Membrane-enriched proteome of Francisella tularensis subsp. novicida wild type and lipid A acyltransferase mutants across growth temperatures (1 to 111 of 895)

Francisella tularensis subsp. novicida U112 and null mutants of three lipid A acyltransferases were each grown in tryptic soy broth with cysteine at 18, 21, 25, 32 and 37 °C and harvested in log phase. LpxD1 and LpxD2 are paralogous enzymes that attach the primary acyl chains to lipid A, the membrane anchor of lipopolysaccharide, and they let the bacterium change acyl chain length with temperature. LpxL adds a secondary acyl chain, and its mutant carries a transposon insertion. A membrane-envelope fraction was collected by sonication followed by high-speed centrifugation.

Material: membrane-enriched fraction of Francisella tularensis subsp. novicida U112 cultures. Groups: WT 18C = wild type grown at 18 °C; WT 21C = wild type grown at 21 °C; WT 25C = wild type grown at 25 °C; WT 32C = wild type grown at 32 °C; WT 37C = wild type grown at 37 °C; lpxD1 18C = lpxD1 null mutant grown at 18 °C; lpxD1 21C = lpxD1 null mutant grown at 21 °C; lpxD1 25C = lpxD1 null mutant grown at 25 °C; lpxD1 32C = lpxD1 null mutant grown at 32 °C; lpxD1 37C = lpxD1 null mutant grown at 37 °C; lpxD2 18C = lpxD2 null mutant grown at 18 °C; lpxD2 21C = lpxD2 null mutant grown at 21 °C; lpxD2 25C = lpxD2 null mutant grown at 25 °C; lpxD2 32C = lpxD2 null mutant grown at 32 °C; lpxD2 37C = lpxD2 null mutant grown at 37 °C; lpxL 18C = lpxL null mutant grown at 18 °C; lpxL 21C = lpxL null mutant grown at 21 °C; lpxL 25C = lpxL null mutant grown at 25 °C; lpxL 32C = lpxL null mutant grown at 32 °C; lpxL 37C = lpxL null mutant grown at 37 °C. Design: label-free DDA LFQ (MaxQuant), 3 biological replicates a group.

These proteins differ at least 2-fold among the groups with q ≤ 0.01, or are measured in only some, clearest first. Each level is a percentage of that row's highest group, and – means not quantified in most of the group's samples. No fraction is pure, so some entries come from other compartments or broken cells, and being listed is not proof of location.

| Symbol | Protein name | WT 18C | WT 21C | WT 25C | WT 32C | WT 37C | lpxD1 18C | lpxD1 21C | lpxD1 25C | lpxD1 32C | lpxD1 37C | lpxD2 18C | lpxD2 21C | lpxD2 25C | lpxD2 32C | lpxD2 37C | lpxL 18C | lpxL 21C | lpxL 25C | lpxL 32C | lpxL 37C |
| --- | --- | --- | --- | --- | --- | --- | --- | --- | --- | --- | --- | --- | --- | --- | --- | --- | --- | --- | --- | --- | --- |
| FTN_0151 | ABC-type nitrate/sulfonate/bicarbonate transport system, ATPase component | 8 | 2 | <1 | <1 | 1 | <1 | <1 | <1 | <1 | 3 | 2 | 1 | <1 | – | <1 | 82 | 80 | 100 | 57 | 61 |
| lpxD | UDP-3-O-acylglucosamine N-acyltransferase | 29 | 37 | 35 | 24 | 14 | 98 | 100 | 85 | 66 | 18 | – | – | – | <1 | – | 27 | 36 | 30 | 27 | 8 |
| FTN_0704 | Type I restriction-modification system, subunit M (Methyltransferase) | <1 | <1 | <1 | – | <1 | <1 | <1 | <1 | <1 | – | 75 | 58 | 32 | 100 | 2 | <1 | <1 | <1 | <1 | <1 |
| pdpC | Uncharacterized protein | 1 | 1 | 2 | 3 | 2 | 69 | 80 | 54 | 100 | 33 | 3 | 3 | 4 | 2 | 3 | <1 | <1 | 1 | 4 | 1 |
| FTN_0878 | Uncharacterized protein | <1 | <1 | 2 | 93 | 78 | 1 | 1 | 5 | 42 | 81 | 1 | 2 | 5 | 56 | 85 | 3 | 4 | 16 | 81 | 100 |
| FTN_0131 | Uncharacterized protein | 4 | 4 | 6 | 10 | 9 | 52 | 44 | 50 | 100 | 38 | 5 | 5 | 6 | 10 | 17 | 3 | 3 | 4 | 9 | 5 |
| FTN_0709 | Uncharacterized protein | 3 | 7 | 6 | 2 | – | 2 | 2 | 3 | 3 | 2 | 100 | 93 | 99 | 11 | 29 | 2 | 2 | 3 | 3 | 1 |
| FTN_1317 | Uncharacterized protein | 4 | 5 | 6 | 26 | 31 | 85 | 84 | 76 | 100 | 96 | 9 | 10 | 9 | 21 | 38 | 4 | 4 | 5 | 10 | 25 |
| rpsU | 30S ribosomal protein S21 | 4 | 19 | 43 | 69 | 82 | 6 | 11 | 25 | 38 | 68 | 6 | 12 | 27 | 71 | 100 | 9 | 37 | 56 | 81 | 71 |
| FTN_0831 | ATP-dependent RNA helicase | 72 | 64 | 46 | 11 | 9 | 50 | 36 | 25 | 12 | 2 | 84 | 80 | 40 | 15 | 4 | 84 | 100 | 50 | 24 | 7 |
| fabZ | 3-hydroxyacyl-[acyl-carrier-protein] dehydratase FabZ | 11 | 11 | 16 | 49 | 100 | 3 | 6 | 3 | 2 | 2 | 13 | 15 | 14 | 27 | 20 | 15 | 19 | 11 | 20 | 92 |
| FTN_1316 | Type IV / VI secretion system DotU domain-containing protein | 5 | 6 | 7 | 3 | <1 | 31 | 33 | 55 | 100 | – | 7 | 8 | 12 | 2 | – | 3 | 2 | 4 | 8 | 3 |
| ostA2 | LPS-assembly protein LptD | 33 | 58 | 82 | 100 | 99 | 9 | 15 | 25 | 32 | 29 | 33 | 54 | 83 | 77 | 46 | – | – | – | – | 3 |
| FTN_0046 | Uncharacterized protein | 10 | 20 | 38 | 85 | 52 | 10 | 13 | 9 | 4 | 23 | 17 | 14 | 30 | 26 | 73 | 22 | 46 | 60 | 58 | 100 |
| ndh | NADH dehydrogenase | 38 | 23 | 13 | 12 | 5 | 100 | 69 | 65 | 39 | 11 | 36 | 35 | 15 | 6 | 7 | 28 | 18 | 15 | 8 | 9 |
| pepO | M13 family metallopeptidase | 21 | 16 | 24 | 51 | 49 | 38 | 64 | 90 | 100 | 39 | 20 | 21 | 29 | 27 | 34 | 9 | 5 | 8 | 10 | 17 |
| rpmE | Large ribosomal subunit protein bL31 | 47 | 76 | 67 | 5 | 2 | 26 | 27 | 31 | 62 | 11 | 38 | 54 | 62 | 35 | – | 58 | 81 | 100 | 82 | 4 |
| FTN_0047 | Uncharacterized protein | 15 | 22 | 36 | 84 | 55 | 9 | 12 | 9 | 6 | 42 | 26 | 23 | 32 | 31 | 70 | 23 | 41 | 50 | 46 | 100 |
| FTN_0044 | Uncharacterized protein | 10 | 14 | 17 | 13 | 60 | 3 | 3 | 3 | 2 | 30 | 7 | 6 | 32 | 58 | 39 | 19 | 19 | 27 | 29 | 100 |
| fadE | Acyl-CoA dehydrogenase | 41 | 25 | 13 | 11 | 9 | 100 | 80 | 61 | 52 | 24 | 27 | 29 | 13 | 8 | 6 | 26 | 17 | 13 | 18 | 12 |
| frgA | Siderophore biosynthesis protein | 10 | 8 | 8 | 8 | 9 | 3 | 5 | 2 | 7 | 87 | 16 | 15 | 18 | 7 | 6 | 6 | 5 | 7 | 8 | 100 |
| FTN_1451 | Uncharacterized protein | 11 | 15 | 18 | 55 | 69 | 17 | 22 | 34 | 68 | 100 | 11 | 17 | 18 | 42 | 76 | 10 | 11 | 15 | 24 | 44 |
| FTN_0703 | Type I restriction-modification system, subunit S | 4 | 3 | – | – | 4 | – | – | – | 2 | – | 100 | 80 | 61 | 42 | 17 | – | – | – | – | – |
| xseA | Exodeoxyribonuclease 7 large subunit | 7 | 9 | 9 | – | 15 | 94 | 100 | 77 | 88 | 19 | 13 | 12 | 7 | 10 | 18 | 9 | 9 | 10 | 10 | 10 |
| FTN_1103 | Bacterial lipoprotein FTN_1103 | 17 | 21 | 30 | 42 | 27 | 100 | 57 | 71 | 60 | 10 | 17 | 20 | 21 | 33 | 29 | 10 | 9 | 9 | 14 | 7 |
| FTN_1261 | Uncharacterized protein | 50 | 17 | 9 | 26 | 27 | 100 | 85 | 88 | 66 | 22 | 39 | 34 | 13 | 29 | 32 | 29 | 9 | 7 | 7 | 7 |
| pdpD | Uncharacterized protein | 8 | 8 | 12 | 27 | 21 | 87 | 90 | 100 | 80 | 16 | 13 | 16 | 13 | 16 | 6 | 7 | 7 | 9 | 11 | 15 |
| pdpB | Uncharacterized protein | 17 | 16 | 17 | 31 | 30 | 100 | 66 | 68 | 66 | 35 | 23 | 22 | 17 | 14 | 33 | 19 | 13 | 13 | 14 | 18 |
| FTN_0381 | Uncharacterized protein | 17 | 19 | 25 | 67 | 86 | 34 | 35 | 25 | 60 | 90 | 29 | 29 | 30 | 37 | 100 | 17 | 15 | 11 | 21 | 50 |
| bglX | Glycosyl hydrolase family 3 | 20 | 14 | 7 | 36 | 59 | 100 | 100 | 74 | 85 | 53 | 24 | 22 | 13 | 43 | 26 | 12 | 7 | 5 | 8 | 23 |
| rimO | Ribosomal protein uS12 methylthiotransferase RimO | 10 | 9 | 22 | 58 | 65 | 4 | 8 | 5 | 17 | 36 | 4 | 13 | 26 | 31 | 58 | 17 | 12 | 15 | 29 | 100 |
| FTN_1093 | Uncharacterized protein | 49 | 42 | 35 | 16 | 13 | 45 | 39 | 35 | 27 | 16 | 50 | 46 | 33 | 21 | 12 | 100 | 63 | 55 | 42 | 10 |
| FTN_0103 | Uncharacterized protein | 14 | 17 | 24 | 48 | 54 | 94 | 76 | 90 | 100 | 50 | 19 | 22 | 20 | 25 | 29 | 11 | 11 | 15 | 24 | 24 |
| iglD | Intracellular growth locus protein D | 15 | 18 | 17 | 28 | 24 | 100 | 74 | 62 | 77 | 63 | 23 | 20 | 20 | 26 | 38 | 11 | 12 | 14 | 13 | 20 |
| FTN_0900 | Uncharacterized protein | 37 | 30 | 31 | 6 | 6 | 100 | 99 | 71 | 39 | 4 | 29 | 19 | 36 | 12 | 2 | 20 | 26 | 11 | 18 | 7 |
| deaD | ATP-dependent RNA helicase DeaD | 88 | 95 | 62 | 39 | 20 | 67 | 45 | 36 | 28 | 17 | 85 | 96 | 59 | 28 | 20 | 93 | 100 | 79 | 48 | 15 |
| FTN_1101 | Uncharacterized protein | 52 | 51 | 58 | 4 | 4 | 24 | 30 | 22 | 48 | – | 31 | 30 | 98 | 9 | 1 | 41 | 34 | 42 | 100 | 4 |
| FTN_0322 | VacJ like lipoprotein | 21 | 29 | 36 | 57 | 55 | 12 | 21 | 23 | 28 | 57 | 24 | 31 | 76 | 40 | 84 | 38 | 64 | 100 | 78 | 76 |
| fadD | Long chain fatty acid CoA ligase | 10 | 18 | 9 | 22 | 50 | 63 | 47 | 37 | 40 | 100 | 14 | 20 | 11 | 12 | 37 | 7 | 17 | 8 | 17 | 30 |
| pdpA | Uncharacterized protein | 17 | 16 | 23 | 64 | 67 | 83 | 100 | 98 | 93 | 72 | 33 | 32 | 19 | 51 | 87 | 14 | 13 | 14 | 16 | 32 |
| lpxA | Acyl-[acyl-carrier-protein]--UDP-N-acetylglucosamine O-acyltransferase | 100 | 91 | 70 | 64 | 37 | 40 | 27 | 34 | 22 | 9 | 69 | 74 | 57 | 32 | 30 | 86 | 80 | 84 | 69 | 47 |
| FTN_0772 | Peptidyl-prolyl cis-trans isomerase FKBP-type N-terminal domain-containing protein | 59 | 51 | 53 | 12 | 11 | 26 | 49 | 52 | 39 | 3 | 37 | 60 | 50 | 20 | 2 | 100 | 77 | 56 | 37 | 15 |
| FTN_1769 | Heat shock protein, HSP20 family | 15 | 15 | 11 | 38 | 71 | 41 | 33 | 40 | 14 | 85 | 34 | 39 | 9 | 14 | 27 | 7 | 10 | 12 | 23 | 100 |
| FTN_1748 | Ferredoxin | 15 | 12 | 6 | – | 2 | 5 | 15 | 3 | 7 | – | 6 | 9 | 10 | 100 | – | 10 | 7 | 3 | 7 | 4 |
| FTN_0910 | Sugar:cation symporter family protein | 43 | 45 | 43 | 25 | 22 | 100 | 77 | 82 | 54 | 10 | 23 | 31 | 16 | 10 | 6 | 41 | 34 | 28 | 23 | 11 |
| rplI | Large ribosomal subunit protein bL9 | 62 | 91 | 82 | 17 | 13 | 40 | 54 | 52 | 63 | 4 | 63 | 78 | 77 | 37 | 3 | 66 | 99 | 100 | 84 | 38 |
| rnr | Ribonuclease R | 40 | 38 | 37 | 36 | 22 | 100 | 72 | 62 | 60 | 21 | 47 | 47 | 33 | 23 | 10 | 38 | 42 | 36 | 34 | 17 |
| hfq | RNA-binding protein Hfq | 71 | 61 | 53 | 25 | 37 | 57 | 53 | 72 | 52 | 2 | 59 | 58 | 55 | 63 | 2 | 100 | 71 | 68 | 87 | 50 |
| cyoB | Cytochrome bo terminal oxidase subunit I | 50 | 70 | 61 | 52 | 44 | 44 | 38 | 43 | 42 | 36 | 13 | 14 | 36 | 9 | 15 | 64 | 75 | 100 | 54 | 38 |
| cydA | Cytochrome bd-I terminal oxidase subunit I | 19 | 41 | 45 | 91 | 56 | 16 | 19 | 26 | 30 | 22 | 28 | 29 | 48 | 48 | 54 | 38 | 57 | 73 | 100 | 47 |
| FTN_0067 | Uncharacterized protein | 51 | 100 | 90 | 57 | 26 | 17 | 16 | 26 | 13 | – | 28 | 66 | 79 | 48 | – | 8 | 10 | 10 | 6 | – |
| glgP | Alpha-1,4 glucan phosphorylase | 15 | 10 | 13 | 16 | 10 | 6 | 12 | 14 | 18 | 18 | 11 | 42 | 11 | 100 | 21 | 10 | 3 | 6 | 14 | 17 |
| rpsD | Small ribosomal subunit protein uS4 | 51 | 70 | 71 | 26 | 17 | 32 | 33 | 29 | 45 | 21 | 46 | 51 | 53 | 60 | 11 | 63 | 73 | 100 | 77 | 24 |
| FTN_1044 | Threonine synthase | 74 | 55 | 24 | 21 | 22 | 14 | 74 | 22 | 7 | 15 | 100 | 18 | 26 | 26 | 11 | 91 | 83 | 16 | 12 | 24 |
| cspC | Cold shock protein, DNA-binding | 80 | 65 | 56 | 5 | 4 | 29 | 42 | 27 | 14 | 6 | 74 | 46 | 55 | 100 | 6 | 71 | 38 | 24 | 20 | 9 |
| FTN_0043 | Type VI secretion system contractile sheath large subunit | 17 | 25 | 40 | 12 | 16 | 4 | 5 | 5 | 5 | 9 | 12 | 10 | 91 | 57 | 19 | 28 | 42 | 100 | 32 | 42 |
| rpmH | Large ribosomal subunit protein bL34 | 7 | 10 | 10 | 2 | 1 | 7 | <1 | 2 | <1 | – | 7 | 5 | 6 | 100 | – | 12 | 21 | 29 | 23 | – |
| rplP | Large ribosomal subunit protein uL16 | 66 | 89 | 82 | 39 | 35 | 40 | 42 | 39 | 59 | 22 | 60 | 76 | 75 | 87 | 10 | 80 | 100 | 80 | 77 | 45 |
| engB | Probable GTP-binding protein EngB | 75 | 78 | 38 | 24 | 15 | 100 | 75 | 40 | 40 | 20 | 63 | 76 | 48 | 26 | 20 | 81 | 77 | 53 | 44 | 17 |
| rplC | Large ribosomal subunit protein uL3 | 63 | 84 | 68 | 26 | 25 | 38 | 38 | 41 | 57 | 4 | 55 | 52 | 65 | 57 | 6 | 74 | 76 | 100 | 81 | 37 |
| FTN_0771 | Protein-disulfide isomerase | 83 | 69 | 74 | 20 | 19 | 46 | 78 | 93 | 60 | 14 | 77 | 68 | 83 | 21 | 9 | 100 | 76 | 72 | 61 | 29 |
| rpsR | Small ribosomal subunit protein bS18 | 61 | 71 | 43 | 44 | 27 | 18 | 18 | 13 | 26 | 7 | 38 | 59 | 40 | 65 | 10 | 88 | 75 | 100 | 85 | 21 |
| FTN_0071 | LPS fatty acid acyltransferase | 98 | 100 | 54 | 60 | 45 | 46 | 45 | 61 | 61 | 27 | 50 | 70 | 76 | 29 | 24 | 14 | 18 | 18 | 15 | 11 |
| der | GTPase Der | 86 | 81 | 71 | 48 | 30 | 93 | 66 | 53 | 50 | 19 | 100 | 93 | 55 | 34 | 13 | 91 | 90 | 72 | 59 | 29 |
| metlQ | Methionine uptake transporter (MUT) family protein, membrane and periplasmic protein | 11 | 10 | 14 | 19 | 15 | 16 | 10 | 16 | 13 | 10 | 10 | 9 | 100 | 9 | – | 15 | 11 | 60 | 14 | 13 |
| efp | Elongation factor P | 47 | 98 | 93 | 88 | 73 | 32 | 29 | 40 | 30 | 17 | 45 | 86 | 70 | 100 | 18 | 14 | 20 | 19 | 15 | 9 |
| FTN_0032 | Uncharacterized protein | 18 | 16 | 20 | 37 | 43 | 53 | 63 | 95 | 100 | 85 | 18 | 18 | 26 | 24 | 58 | 18 | 14 | 20 | 28 | 26 |
| FTN_0715 | Uncharacterized protein | 23 | 9 | 30 | 6 | 9 | 2 | 9 | 23 | 5 | 3 | 26 | 9 | 100 | – | 9 | 17 | 13 | 43 | 5 | 7 |
| FTN_0034 | Uncharacterized protein | 19 | 6 | 3 | 5 | 12 | 14 | 11 | 5 | 9 | 25 | 9 | 8 | 4 | 100 | 9 | 5 | 2 | 3 | 14 | 19 |
| FTN_0861 | Aminotransferase class I/classII large domain-containing protein | 59 | 44 | 43 | 72 | 35 | 68 | 61 | 56 | 54 | 31 | 100 | 70 | 52 | 61 | 66 | 35 | 23 | 17 | 18 | 18 |
| oxyR | Oxidative stress transcriptional regulator | 20 | 29 | 27 | 35 | 42 | 100 | 77 | 86 | 83 | 57 | 18 | 36 | 36 | 22 | 31 | 22 | 32 | 34 | 35 | 28 |
| oppF | Peptide/opine/nickel uptake transporter (PepT) family protein | 28 | 36 | 33 | 38 | 35 | 100 | 58 | 59 | 46 | 23 | 38 | 33 | 21 | 14 | 25 | 23 | 24 | 21 | 14 | 23 |
| FTN_0587 | Deoxyguanosinetriphosphate triphosphohydrolase-like protein | 5 | 16 | 12 | 15 | 15 | 7 | 35 | 35 | 100 | 62 | 7 | 10 | 6 | 9 | 21 | 7 | 13 | 6 | 21 | 25 |
| cphB | Cyanophycinase | 31 | 30 | 38 | 46 | 39 | 17 | 21 | 17 | 16 | 42 | 39 | 30 | 38 | 39 | 42 | 55 | 70 | 66 | 64 | 100 |
| rpsQ | Small ribosomal subunit protein uS17 | 63 | 83 | 68 | 25 | 9 | 44 | 42 | 39 | 55 | 39 | 59 | 69 | 78 | 83 | 34 | 89 | 100 | 96 | 100 | 14 |
| wbtH | Glutamine amidotransferase/asparagine synthase | 17 | 34 | 34 | 57 | 53 | 22 | 23 | 22 | 43 | 68 | 22 | 32 | 34 | 27 | 100 | 14 | 38 | 43 | 43 | 53 |
| FTN_0480 | Uncharacterized protein | 38 | 30 | 43 | 35 | 22 | 100 | 63 | 56 | 22 | 19 | 64 | 59 | 35 | 63 | 22 | 41 | 39 | 29 | 27 | 13 |
| rpsI | 30S ribosomal protein S9 | 62 | 86 | 94 | 47 | 40 | 47 | 39 | 52 | 72 | 4 | 54 | 65 | 86 | 65 | 2 | 77 | 93 | 95 | 100 | 38 |
| rimK | Glutathione synthase/ribosomal protein S6 modification enzyme | 22 | 23 | 26 | 30 | 42 | 96 | 82 | 100 | 89 | 71 | 19 | 26 | 17 | 32 | 35 | 19 | 23 | 37 | 39 | 37 |
| putA | Bifunctional protein PutA | 15 | 19 | 23 | 23 | 28 | 100 | 46 | 38 | 45 | 38 | 24 | 25 | 23 | 20 | 27 | 17 | 21 | 22 | 36 | 29 |
| FTN_1315 | Uncharacterized protein | 12 | 10 | 10 | 17 | 14 | 85 | 79 | 83 | 100 | 30 | 21 | 13 | 37 | 26 | 19 | 23 | 14 | 16 | 12 | 15 |
| rplA | Large ribosomal subunit protein uL1 | 51 | 79 | 80 | 33 | 29 | 39 | 46 | 51 | 60 | 13 | 53 | 66 | 69 | 57 | 10 | 67 | 97 | 100 | 73 | 43 |
| oppD | Peptide/opine/nickel uptake transporter (PepT) family protein | 40 | 45 | 39 | 41 | 33 | 100 | 82 | 78 | 50 | 24 | 46 | 40 | 32 | 15 | 26 | 31 | 28 | 24 | 20 | 23 |
| katG | Catalase-peroxidase | 100 | 36 | 12 | – | 6 | 54 | 91 | 47 | 41 | 49 | 31 | 32 | 19 | 25 | – | 58 | 20 | 11 | 11 | 7 |
| FTN_1157 | GTP binding translational elongation factor Tu and G family protein | 59 | 67 | 35 | 23 | 20 | 44 | 45 | 23 | 8 | 36 | 71 | 54 | 56 | 33 | 25 | 100 | 88 | 68 | 23 | 29 |
| guaB | Inosine-5-monophosphate dehydrogenase | 18 | 20 | 29 | 35 | 51 | 15 | 22 | 19 | 20 | 75 | 17 | 25 | 27 | 100 | 66 | 25 | 24 | 28 | 51 | 71 |
| spoT | GDP diphosphokinase/guanosine-3,5-bis(Diphosphate) 3-diphosphatase | 19 | 21 | 31 | 51 | 58 | 89 | 69 | 64 | 100 | 84 | 29 | 36 | 30 | 41 | 65 | 22 | 31 | 39 | 54 | 59 |
| kdpD | Two component regulator, sensor histidine kinase kdpD | 36 | 32 | 34 | 48 | 55 | 81 | 75 | 85 | 100 | 93 | 29 | 32 | 29 | 18 | 51 | 28 | 23 | 33 | 42 | 53 |
| FTN_0282 | Uncharacterized protein | 46 | 36 | 28 | 42 | 37 | 83 | 77 | 100 | 82 | 44 | 36 | 34 | 29 | 14 | 20 | 30 | 18 | 22 | 29 | 30 |
| FTN_0832 | Proton-dependent oligopeptide transporter (POT) family protein, di-or tripeptide:H+ symporter | 76 | 100 | 70 | 32 | 35 | 68 | 75 | 93 | 61 | 11 | 61 | 88 | 52 | 27 | 9 | 58 | 69 | 60 | 63 | 34 |
| iglC | Intracellular growth locus protein C | 26 | 18 | 41 | 15 | 47 | 100 | 90 | 46 | 38 | 79 | 31 | 14 | 46 | 81 | 37 | 16 | 10 | 7 | 14 | 32 |
| FTN_0714 | PKD/Chitinase domain-containing protein | 58 | 45 | 87 | 21 | 21 | 9 | 16 | 35 | 23 | 8 | 58 | 36 | 100 | 34 | 14 | 35 | 27 | 45 | 26 | 14 |
| lgt | Phosphatidylglycerol--prolipoprotein diacylglyceryl transferase | 11 | 10 | 12 | – | – | 7 | 9 | 7 | 17 | – | 7 | 14 | 100 | 9 | – | 9 | 16 | 31 | 23 | 4 |
| FTN_0033 | chorismate mutase | 44 | 21 | 33 | 25 | 16 | 74 | 59 | 100 | 41 | 21 | 58 | 27 | 54 | 23 | 20 | 45 | 18 | 31 | 17 | 10 |
| oppC | Peptide/opine/nickel uptake transporter (PepT) family protein | 36 | 39 | 29 | 48 | 33 | 100 | 69 | 66 | 54 | 24 | 34 | 42 | 20 | 14 | 7 | 22 | 24 | 17 | 17 | 20 |
| FTN_1713 | Uncharacterized protein | 14 | 19 | 22 | 40 | 69 | 12 | 14 | 18 | 21 | 25 | – | 17 | 32 | 100 | 69 | 15 | 15 | 53 | 41 | 41 |
| FTN_1083 | Uncharacterized protein | 25 | 13 | 13 | – | – | 100 | 78 | 62 | 44 | 62 | 31 | 23 | – | 16 | – | 26 | 19 | 15 | 17 | – |
| cspA | Cold shock protein, DNA-binding | 100 | 39 | – | – | – | 14 | – | – | – | – | 97 | 27 | 8 | – | – | 63 | 28 | 11 | – | – |
| sodB | Superoxide dismutase | 20 | 8 | 11 | 11 | 20 | – | 18 | 6 | – | 16 | 12 | 9 | 8 | 100 | – | 21 | 9 | 8 | 12 | 27 |
| yhbY | RNA-binding protein | 49 | 50 | 56 | 24 | 17 | 67 | 77 | 78 | 100 | 59 | 49 | 56 | 54 | 62 | 58 | 53 | 45 | 67 | 73 | 10 |
| hflK | Protein HflK | 93 | 64 | 56 | 38 | 27 | 48 | 35 | 40 | 24 | 13 | 85 | 53 | 63 | 19 | 29 | 100 | 64 | 72 | 37 | 24 |
| oppA | ABC-type oligopeptide transport system, periplasmic component | 45 | 34 | 35 | 20 | 38 | 100 | 98 | 81 | 72 | 15 | 37 | 41 | 40 | 17 | 14 | 44 | 29 | 25 | 32 | 21 |
| iglA | Intracellular growth locus protein A | 25 | 20 | 23 | 48 | 42 | 100 | 90 | 62 | 38 | 72 | 39 | 39 | 32 | 65 | 69 | 19 | 14 | 10 | 10 | 41 |
| FTN_1311 | Type VI lipoprotein IgE-like C-terminal domain-containing protein | 19 | 20 | 20 | 15 | 21 | 94 | 88 | 100 | 89 | 15 | 21 | 23 | 25 | 19 | – | 17 | 17 | 21 | 23 | 21 |
| atpD | ATP synthase subunit beta | 100 | 89 | 67 | 38 | 36 | 36 | 42 | 63 | 73 | 13 | 63 | 85 | 67 | 31 | 8 | 74 | 66 | 69 | 81 | 58 |
| pnp | Polyribonucleotide nucleotidyltransferase | 87 | 83 | 54 | 41 | 16 | 63 | 49 | 53 | 43 | 27 | 100 | 97 | 58 | 20 | 27 | 92 | 91 | 72 | 58 | 26 |
| FTN_1438 | Bifunctional protein: 3-hydroxacyl-CoA dehydrogenase/acyl-CoA-binding protein | 40 | 13 | 16 | – | 29 | 90 | 100 | 54 | 36 | 72 | 25 | 21 | 12 | 64 | 22 | 27 | 4 | – | 21 | 38 |
| prfB | Peptide chain release factor 2 | 27 | 41 | 44 | 52 | 64 | 18 | 15 | 22 | 15 | – | 33 | 38 | 29 | 57 | 45 | 50 | 71 | 100 | 71 | 56 |
| hflC | Protein HflC | 88 | 55 | 43 | 40 | 23 | 53 | 36 | 44 | 17 | 12 | 88 | 46 | 49 | 19 | 19 | 100 | 61 | 70 | 30 | 20 |
| FTN_0869 | Uncharacterized protein | 19 | 24 | 36 | 44 | 70 | 17 | 30 | 45 | 100 | 89 | 23 | 20 | 27 | 54 | 68 | 20 | 19 | 22 | 33 | 50 |
| rpsP | Small ribosomal subunit protein bS16 | 43 | 43 | 25 | 20 | 11 | 23 | 17 | 21 | 31 | 7 | 39 | 41 | 39 | 64 | 9 | 68 | 94 | 32 | 100 | 11 |

The single LpxD detected is hardly seen in the lpxD2 mutant and is highest in the lpxD1 mutant, which fits it being the LpxD2 paralogue. Across all four strains, the ATP-dependent RNA helicase FTN_0831 is highest at the cold temperatures, while ribosomal protein S21 rises with temperature (in the lpxL mutant up to 32 °C). Each mutant is a separate strain, so some strain-specific patterns may reflect genetic background rather than lipid A, such as pathogenicity-island proteins (PdpB, PdpC, PdpD) raised in the lpxD1 mutant, type I restriction-modification subunits seen almost only in the lpxD2 mutant, and LptD barely detected in the lpxL mutant.